**Human erythrocyte ghosts and membrane vesicles prepared from fresh versus frozen blood (rows 1–84 of 168)**

Red cell concentrate from a blood donor was processed either fresh or after 21 days at −80 °C without cryoprotectant. Hypotonic lysis depleted hemoglobin to give membrane ghosts. The ghosts were sonicated and extruded through 800 nm and then 200 nm membranes to form erythrocyte membrane vesicles, which were then purified by ultracentrifugation on a trisodium citrate cushion. Such vesicles are being developed as drug nanocarriers, and freezing without a cryoprotectant partly hemolyses the cells before processing.

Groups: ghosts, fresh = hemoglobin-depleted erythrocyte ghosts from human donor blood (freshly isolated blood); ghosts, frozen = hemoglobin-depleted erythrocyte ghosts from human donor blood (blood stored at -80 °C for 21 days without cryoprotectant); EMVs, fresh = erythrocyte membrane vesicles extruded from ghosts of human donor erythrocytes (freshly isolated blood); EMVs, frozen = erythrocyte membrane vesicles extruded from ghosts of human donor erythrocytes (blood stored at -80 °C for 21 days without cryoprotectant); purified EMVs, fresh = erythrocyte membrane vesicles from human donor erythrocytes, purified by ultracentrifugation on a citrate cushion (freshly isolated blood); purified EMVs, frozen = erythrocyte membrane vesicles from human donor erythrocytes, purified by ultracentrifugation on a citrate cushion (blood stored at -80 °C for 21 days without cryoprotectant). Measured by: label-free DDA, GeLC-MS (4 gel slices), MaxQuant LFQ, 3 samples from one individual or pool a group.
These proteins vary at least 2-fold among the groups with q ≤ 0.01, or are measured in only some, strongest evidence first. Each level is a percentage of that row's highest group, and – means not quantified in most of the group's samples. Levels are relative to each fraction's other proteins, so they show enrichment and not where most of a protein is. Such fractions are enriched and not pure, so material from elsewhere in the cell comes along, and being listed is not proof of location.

ST13/ST13P5/ST13P4, Hsc70-interacting protein: ghosts, fresh = 75, ghosts, frozen = <1, EMVs, fresh = 63, EMVs, frozen = <1, purified EMVs, fresh = 100, purified EMVs, frozen = 1
PSMA1, Proteasome subunit alpha type-1: ghosts, fresh = 73, ghosts, frozen = <1, EMVs, fresh = 75, EMVs, frozen = <1, purified EMVs, fresh = 100, purified EMVs, frozen = 3
PSMA7, Proteasome subunit alpha type-7: ghosts, fresh = 50, ghosts, frozen = <1, EMVs, fresh = 42, EMVs, frozen = 2, purified EMVs, fresh = 100, purified EMVs, frozen = 4
ALAD, Delta-aminolevulinic acid dehydratase: ghosts, fresh = 99, ghosts, frozen = 3, EMVs, fresh = 100, EMVs, frozen = 2, purified EMVs, fresh = 86, purified EMVs, frozen = 5
PSMB1, Proteasome subunit beta type-1: ghosts, fresh = 32, ghosts, frozen = 1, EMVs, fresh = 100, EMVs, frozen = <1, purified EMVs, fresh = 83, purified EMVs, frozen = 2
PSMA4, Proteasome subunit alpha type-4: ghosts, fresh = 49, ghosts, frozen = <1, EMVs, fresh = 64, EMVs, frozen = 1, purified EMVs, fresh = 100, purified EMVs, frozen = 1
KEL, Kell blood group glycoprotein: ghosts, fresh = 31, ghosts, frozen = 100, EMVs, fresh = 34, EMVs, frozen = 86, purified EMVs, fresh = 7, purified EMVs, frozen = <1
PRDX1, Peroxiredoxin-1: ghosts, fresh = 79, ghosts, frozen = 1, EMVs, fresh = 100, EMVs, frozen = <1, purified EMVs, fresh = 30, purified EMVs, frozen = 3
PSMA5, Proteasome subunit alpha type-5: ghosts, fresh = 45, ghosts, frozen = <1, EMVs, fresh = 43, EMVs, frozen = 2, purified EMVs, fresh = 100, purified EMVs, frozen = 1
PSMA6, Proteasome subunit alpha type-6: ghosts, fresh = 58, ghosts, frozen = 1, EMVs, fresh = 46, EMVs, frozen = 1, purified EMVs, fresh = 100, purified EMVs, frozen = 11
BPGM, Bisphosphoglycerate mutase: ghosts, fresh = 52, ghosts, frozen = 3, EMVs, fresh = 43, EMVs, frozen = <1, purified EMVs, fresh = 100, purified EMVs, frozen = 4
LDHB, L-lactate dehydrogenase B chain: ghosts, fresh = 28, ghosts, frozen = 2, EMVs, fresh = 42, EMVs, frozen = <1, purified EMVs, fresh = 100, purified EMVs, frozen = 5
PSMB4, Proteasome subunit beta type-4: ghosts, fresh = 18, ghosts, frozen = <1, EMVs, fresh = 39, EMVs, frozen = –, purified EMVs, fresh = 100, purified EMVs, frozen = <1
GYPA, Glycophorin-A: ghosts, fresh = 62, ghosts, frozen = 1, EMVs, fresh = 100, EMVs, frozen = 30, purified EMVs, fresh = 13, purified EMVs, frozen = <1
YWHAE, 14-3-3 protein epsilon: ghosts, fresh = 44, ghosts, frozen = 2, EMVs, fresh = 47, EMVs, frozen = 3, purified EMVs, fresh = 100, purified EMVs, frozen = 13
ALDH1A1, Aldehyde dehydrogenase 1A1: ghosts, fresh = 100, ghosts, frozen = 2, EMVs, fresh = 69, EMVs, frozen = <1, purified EMVs, fresh = 37, purified EMVs, frozen = 2
PSMA3, Proteasome subunit alpha type-3: ghosts, fresh = 45, ghosts, frozen = –, EMVs, fresh = 50, EMVs, frozen = <1, purified EMVs, fresh = 100, purified EMVs, frozen = 5
STX7, Syntaxin-7: ghosts, fresh = 5, ghosts, frozen = 15, EMVs, fresh = 4, EMVs, frozen = 26, purified EMVs, fresh = 1, purified EMVs, frozen = 100
PNP, Purine nucleoside phosphorylase: ghosts, fresh = 22, ghosts, frozen = 1, EMVs, fresh = 36, EMVs, frozen = <1, purified EMVs, fresh = 100, purified EMVs, frozen = 3
PSME1, Proteasome activator complex subunit 1: ghosts, fresh = 100, ghosts, frozen = –, EMVs, fresh = 42, EMVs, frozen = <1, purified EMVs, fresh = 60, purified EMVs, frozen = 7
PIP4K2A, Phosphatidylinositol 5-phosphate 4-kinase type-2 alpha: ghosts, fresh = 56, ghosts, frozen = 2, EMVs, fresh = 81, EMVs, frozen = 2, purified EMVs, fresh = 100, purified EMVs, frozen = 2
SLC4A2, Anion exchange protein 2: ghosts, fresh = 16, ghosts, frozen = 21, EMVs, fresh = 17, EMVs, frozen = 100, purified EMVs, fresh = <1, purified EMVs, frozen = 25
GYPC, Glycophorin-C: ghosts, fresh = 86, ghosts, frozen = 20, EMVs, fresh = 100, EMVs, frozen = 88, purified EMVs, fresh = 13, purified EMVs, frozen = 2
APOH, Beta-2-glycoprotein 1: ghosts, fresh = 6, ghosts, frozen = 43, EMVs, fresh = 5, EMVs, frozen = 54, purified EMVs, fresh = 8, purified EMVs, frozen = 100
C1QB, Complement C1q subcomponent subunit B: ghosts, fresh = 3, ghosts, frozen = 67, EMVs, fresh = 3, EMVs, frozen = 23, purified EMVs, fresh = 7, purified EMVs, frozen = 100
NME1, Nucleoside diphosphate kinase A: ghosts, fresh = 25, ghosts, frozen = 2, EMVs, fresh = 97, EMVs, frozen = 2, purified EMVs, fresh = 100, purified EMVs, frozen = 6
GNB1, Guanine nucleotide-binding protein G(I)/G(S)/G(T) subunit beta-1: ghosts, fresh = 42, ghosts, frozen = 96, EMVs, fresh = 21, EMVs, frozen = 100, purified EMVs, fresh = 5, purified EMVs, frozen = 16
ACTB, Actin, cytoplasmic 1: ghosts, fresh = 39, ghosts, frozen = 100, EMVs, fresh = 12, EMVs, frozen = 56, purified EMVs, fresh = 6, purified EMVs, frozen = 69
CAT, Catalase: ghosts, fresh = 34, ghosts, frozen = 1, EMVs, fresh = 48, EMVs, frozen = 1, purified EMVs, fresh = 100, purified EMVs, frozen = 3
PRDX2, Peroxiredoxin-2: ghosts, fresh = 75, ghosts, frozen = 4, EMVs, fresh = 100, EMVs, frozen = 5, purified EMVs, fresh = 73, purified EMVs, frozen = 10
H4C1, Histone H4: ghosts, fresh = 9, ghosts, frozen = 6, EMVs, fresh = 62, EMVs, frozen = 3, purified EMVs, fresh = 100, purified EMVs, frozen = 9
RAP2B, Ras-related protein Rap-2b: ghosts, fresh = 41, ghosts, frozen = 92, EMVs, fresh = 19, EMVs, frozen = 100, purified EMVs, fresh = 1, purified EMVs, frozen = 12
ADD2, Beta-adducin: ghosts, fresh = 13, ghosts, frozen = 36, EMVs, fresh = 9, EMVs, frozen = 34, purified EMVs, fresh = 6, purified EMVs, frozen = 100
FABP5, Fatty acid-binding protein 5: ghosts, fresh = 2, ghosts, frozen = 30, EMVs, fresh = –, EMVs, frozen = 17, purified EMVs, fresh = 8, purified EMVs, frozen = 100
MSN, Moesin: ghosts, fresh = 66, ghosts, frozen = 9, EMVs, fresh = 93, EMVs, frozen = 7, purified EMVs, fresh = 100, purified EMVs, frozen = 11
YWHAZ, 14-3-3 protein zeta/delta: ghosts, fresh = 39, ghosts, frozen = 3, EMVs, fresh = 36, EMVs, frozen = 4, purified EMVs, fresh = 100, purified EMVs, frozen = 14
ELANE, Neutrophil elastase: ghosts, fresh = 12, ghosts, frozen = 2, EMVs, fresh = 17, EMVs, frozen = 2, purified EMVs, fresh = 100, purified EMVs, frozen = 44
BPI, Bactericidal permeability-increasing protein: ghosts, fresh = 11, ghosts, frozen = 8, EMVs, fresh = 45, EMVs, frozen = 5, purified EMVs, fresh = 100, purified EMVs, frozen = 26
GANAB, Neutral alpha-glucosidase AB: ghosts, fresh = 16, ghosts, frozen = 74, EMVs, fresh = 17, EMVs, frozen = 100, purified EMVs, fresh = 5, purified EMVs, frozen = 20
PSMB7, Proteasome subunit beta type-7: ghosts, fresh = 35, ghosts, frozen = –, EMVs, fresh = 6, EMVs, frozen = 3, purified EMVs, fresh = 100, purified EMVs, frozen = 5
CD44, CD44 antigen: ghosts, fresh = 47, ghosts, frozen = 100, EMVs, fresh = 65, EMVs, frozen = 79, purified EMVs, fresh = 5, purified EMVs, frozen = 8
ADD1, Alpha-adducin: ghosts, fresh = 14, ghosts, frozen = 32, EMVs, fresh = 10, EMVs, frozen = 32, purified EMVs, fresh = 10, purified EMVs, frozen = 100
C1QC, Complement C1q subcomponent subunit C: ghosts, fresh = 6, ghosts, frozen = 11, EMVs, fresh = 5, EMVs, frozen = 14, purified EMVs, fresh = 5, purified EMVs, frozen = 100
SEMA7A, Semaphorin-7A: ghosts, fresh = 34, ghosts, frozen = 76, EMVs, fresh = 20, EMVs, frozen = 100, purified EMVs, fresh = 7, purified EMVs, frozen = 7
ACTA1/ACTC1/ACTG2/…, Actin, alpha skeletal muscle: ghosts, fresh = 90, ghosts, frozen = 100, EMVs, fresh = 11, EMVs, frozen = 32, purified EMVs, fresh = 6, purified EMVs, frozen = 43
VCP, Transitional endoplasmic reticulum ATPase: ghosts, fresh = 100, ghosts, frozen = 4, EMVs, fresh = 84, EMVs, frozen = 4, purified EMVs, fresh = 86, purified EMVs, frozen = 7
PSMA2, Proteasome subunit alpha type-2: ghosts, fresh = 100, ghosts, frozen = –, EMVs, fresh = 81, EMVs, frozen = –, purified EMVs, fresh = 74, purified EMVs, frozen = 5
DERA, Deoxyribose-phosphate aldolase: ghosts, fresh = 100, ghosts, frozen = –, EMVs, fresh = 29, EMVs, frozen = –, purified EMVs, fresh = 40, purified EMVs, frozen = 6
SELENBP1, Methanethiol oxidase: ghosts, fresh = 72, ghosts, frozen = 1, EMVs, fresh = 26, EMVs, frozen = –, purified EMVs, fresh = 100, purified EMVs, frozen = 56
ACLY, ATP-citrate synthase: ghosts, fresh = 34, ghosts, frozen = 17, EMVs, fresh = 44, EMVs, frozen = 8, purified EMVs, fresh = 100, purified EMVs, frozen = 30
MTHFD1, C-1-tetrahydrofolate synthase, cytoplasmic: ghosts, fresh = 35, ghosts, frozen = 100, EMVs, fresh = 21, EMVs, frozen = 51, purified EMVs, fresh = 5, purified EMVs, frozen = 40
AHCY, Adenosylhomocysteinase: ghosts, fresh = 17, ghosts, frozen = –, EMVs, fresh = 35, EMVs, frozen = –, purified EMVs, fresh = 100, purified EMVs, frozen = 3
IGKV3-11/IGKV3D-11, Immunoglobulin kappa variable 3-11: ghosts, fresh = –, ghosts, frozen = –, EMVs, fresh = 4, EMVs, frozen = 34, purified EMVs, fresh = 7, purified EMVs, frozen = 100
ANK1, Ankyrin-1: ghosts, fresh = 54, ghosts, frozen = 100, EMVs, fresh = 29, EMVs, frozen = 91, purified EMVs, fresh = 11, purified EMVs, frozen = 67
IGHM, Immunoglobulin heavy constant mu: ghosts, fresh = 7, ghosts, frozen = 86, EMVs, fresh = 7, EMVs, frozen = 86, purified EMVs, fresh = 36, purified EMVs, frozen = 100
CLTC, Clathrin heavy chain 1: ghosts, fresh = 100, ghosts, frozen = 6, EMVs, fresh = 66, EMVs, frozen = 2, purified EMVs, fresh = 34, purified EMVs, frozen = 16
AZU1, Azurocidin: ghosts, fresh = 23, ghosts, frozen = 4, EMVs, fresh = 46, EMVs, frozen = 8, purified EMVs, fresh = 100, purified EMVs, frozen = 39
EPX, Eosinophil peroxidase: ghosts, fresh = 46, ghosts, frozen = 5, EMVs, fresh = 55, EMVs, frozen = 6, purified EMVs, fresh = 100, purified EMVs, frozen = 34
MPO, Myeloperoxidase: ghosts, fresh = 22, ghosts, frozen = 8, EMVs, fresh = 53, EMVs, frozen = 15, purified EMVs, fresh = 100, purified EMVs, frozen = 30
RAP1A, Ras-related protein Rap-1A: ghosts, fresh = 38, ghosts, frozen = 100, EMVs, fresh = 20, EMVs, frozen = 93, purified EMVs, fresh = 3, purified EMVs, frozen = 18
FLOT2, Flotillin-2: ghosts, fresh = 36, ghosts, frozen = 84, EMVs, fresh = 45, EMVs, frozen = 100, purified EMVs, fresh = 12, purified EMVs, frozen = 6
ADD3, Gamma-adducin: ghosts, fresh = 10, ghosts, frozen = 12, EMVs, fresh = 11, EMVs, frozen = 17, purified EMVs, fresh = –, purified EMVs, frozen = 100
BSG, Basigin: ghosts, fresh = 46, ghosts, frozen = 98, EMVs, fresh = 44, EMVs, frozen = 100, purified EMVs, fresh = 13, purified EMVs, frozen = 9
CCT8, T-complex protein 1 subunit theta: ghosts, fresh = 47, ghosts, frozen = 3, EMVs, fresh = 36, EMVs, frozen = –, purified EMVs, fresh = 100, purified EMVs, frozen = 11
PGK1, Phosphoglycerate kinase 1: ghosts, fresh = 32, ghosts, frozen = 4, EMVs, fresh = 40, EMVs, frozen = 3, purified EMVs, fresh = 100, purified EMVs, frozen = 19
IGHV3-53/IGHV3-66/IGHV3-30-3/…, Immunoglobulin heavy variable 3-53: ghosts, fresh = 7, ghosts, frozen = 24, EMVs, fresh = 4, EMVs, frozen = 31, purified EMVs, fresh = 33, purified EMVs, frozen = 100
HSPA8, Heat shock cognate 71 kDa protein: ghosts, fresh = 86, ghosts, frozen = 23, EMVs, fresh = 100, EMVs, frozen = 14, purified EMVs, fresh = 99, purified EMVs, frozen = 25
PSMB3, Proteasome subunit beta type-3: ghosts, fresh = 80, ghosts, frozen = –, EMVs, fresh = 58, EMVs, frozen = –, purified EMVs, fresh = 100, purified EMVs, frozen = 4
IGKV3-20/IGKV3D-20, Immunoglobulin kappa variable 3-20: ghosts, fresh = 9, ghosts, frozen = 32, EMVs, fresh = 8, EMVs, frozen = 42, purified EMVs, fresh = 14, purified EMVs, frozen = 100
PSMB5, Proteasome subunit beta type-5: ghosts, fresh = 82, ghosts, frozen = 4, EMVs, fresh = 73, EMVs, frozen = 4, purified EMVs, fresh = 100, purified EMVs, frozen = 11
GFUS, GDP-L-fucose synthase: ghosts, fresh = 27, ghosts, frozen = –, EMVs, fresh = 26, EMVs, frozen = –, purified EMVs, fresh = 100, purified EMVs, frozen = 4
SH3BGRL3, SH3 domain-binding glutamic acid-rich-like protein 3: ghosts, fresh = 10, ghosts, frozen = 14, EMVs, fresh = 12, EMVs, frozen = 18, purified EMVs, fresh = 25, purified EMVs, frozen = 100
GAPDH, Glyceraldehyde-3-phosphate dehydrogenase: ghosts, fresh = 16, ghosts, frozen = 33, EMVs, fresh = 15, EMVs, frozen = 39, purified EMVs, fresh = 31, purified EMVs, frozen = 100
ATP2B4, Plasma membrane calcium-transporting ATPase 4: ghosts, fresh = 29, ghosts, frozen = 77, EMVs, fresh = 24, EMVs, frozen = 100, purified EMVs, fresh = 7, purified EMVs, frozen = 88
H3-3A/H3C15/H3-4/…, Histone H3.3: ghosts, fresh = 16, ghosts, frozen = 11, EMVs, fresh = 83, EMVs, frozen = 8, purified EMVs, fresh = 100, purified EMVs, frozen = 13
PSMB2, Proteasome subunit beta type-2: ghosts, fresh = 27, ghosts, frozen = –, EMVs, fresh = 23, EMVs, frozen = –, purified EMVs, fresh = 100, purified EMVs, frozen = 8
PRKAR1A, cAMP-dependent protein kinase type I-alpha regulatory subunit: ghosts, fresh = 21, ghosts, frozen = 51, EMVs, fresh = 11, EMVs, frozen = 37, purified EMVs, fresh = –, purified EMVs, frozen = 100
SORD, Sorbitol dehydrogenase: ghosts, fresh = 23, ghosts, frozen = 5, EMVs, fresh = 31, EMVs, frozen = 6, purified EMVs, fresh = 82, purified EMVs, frozen = 100
PRKACA/PRKACB, cAMP-dependent protein kinase catalytic subunit alpha: ghosts, fresh = 11, ghosts, frozen = 27, EMVs, fresh = 19, EMVs, frozen = 17, purified EMVs, fresh = 21, purified EMVs, frozen = 100
MNDA, Myeloid cell nuclear differentiation antigen: ghosts, fresh = 8, ghosts, frozen = –, EMVs, fresh = 28, EMVs, frozen = –, purified EMVs, fresh = 100, purified EMVs, frozen = 9
RAB2B/RAB2A, Ras-related protein Rab-2B: ghosts, fresh = 11, ghosts, frozen = 20, EMVs, fresh = 26, EMVs, frozen = 28, purified EMVs, fresh = –, purified EMVs, frozen = 100
STXBP3, Syntaxin-binding protein 3: ghosts, fresh = 29, ghosts, frozen = 28, EMVs, fresh = 11, EMVs, frozen = 45, purified EMVs, fresh = –, purified EMVs, frozen = 100
BCAM, Basal cell adhesion molecule: ghosts, fresh = 52, ghosts, frozen = 100, EMVs, fresh = 53, EMVs, frozen = 83, purified EMVs, fresh = 17, purified EMVs, frozen = 14
CA1, Carbonic anhydrase 1: ghosts, fresh = 38, ghosts, frozen = 14, EMVs, fresh = 60, EMVs, frozen = 14, purified EMVs, fresh = 100, purified EMVs, frozen = 28

Many cytosolic red cell proteins reach their highest levels in the fresh preparations and fall to about a tenth or less in the frozen ones, consistent with freeze-thaw hemolysis releasing the cytosol before ghosts are made. These include proteasome subunits, delta-aminolevulinic acid dehydratase, bisphosphoglycerate mutase, lactate dehydrogenase B and catalase. Kell and BCAM are highest in frozen ghosts, whereas glycophorin A is lower in each frozen preparation than in its fresh counterpart. All material comes from a single donor, so the replicates are repeat measurements rather than separate individuals. Plasma proteins such as complement C1q and beta-2-glycoprotein 1 peak in the purified frozen vesicles, most likely as carry-over.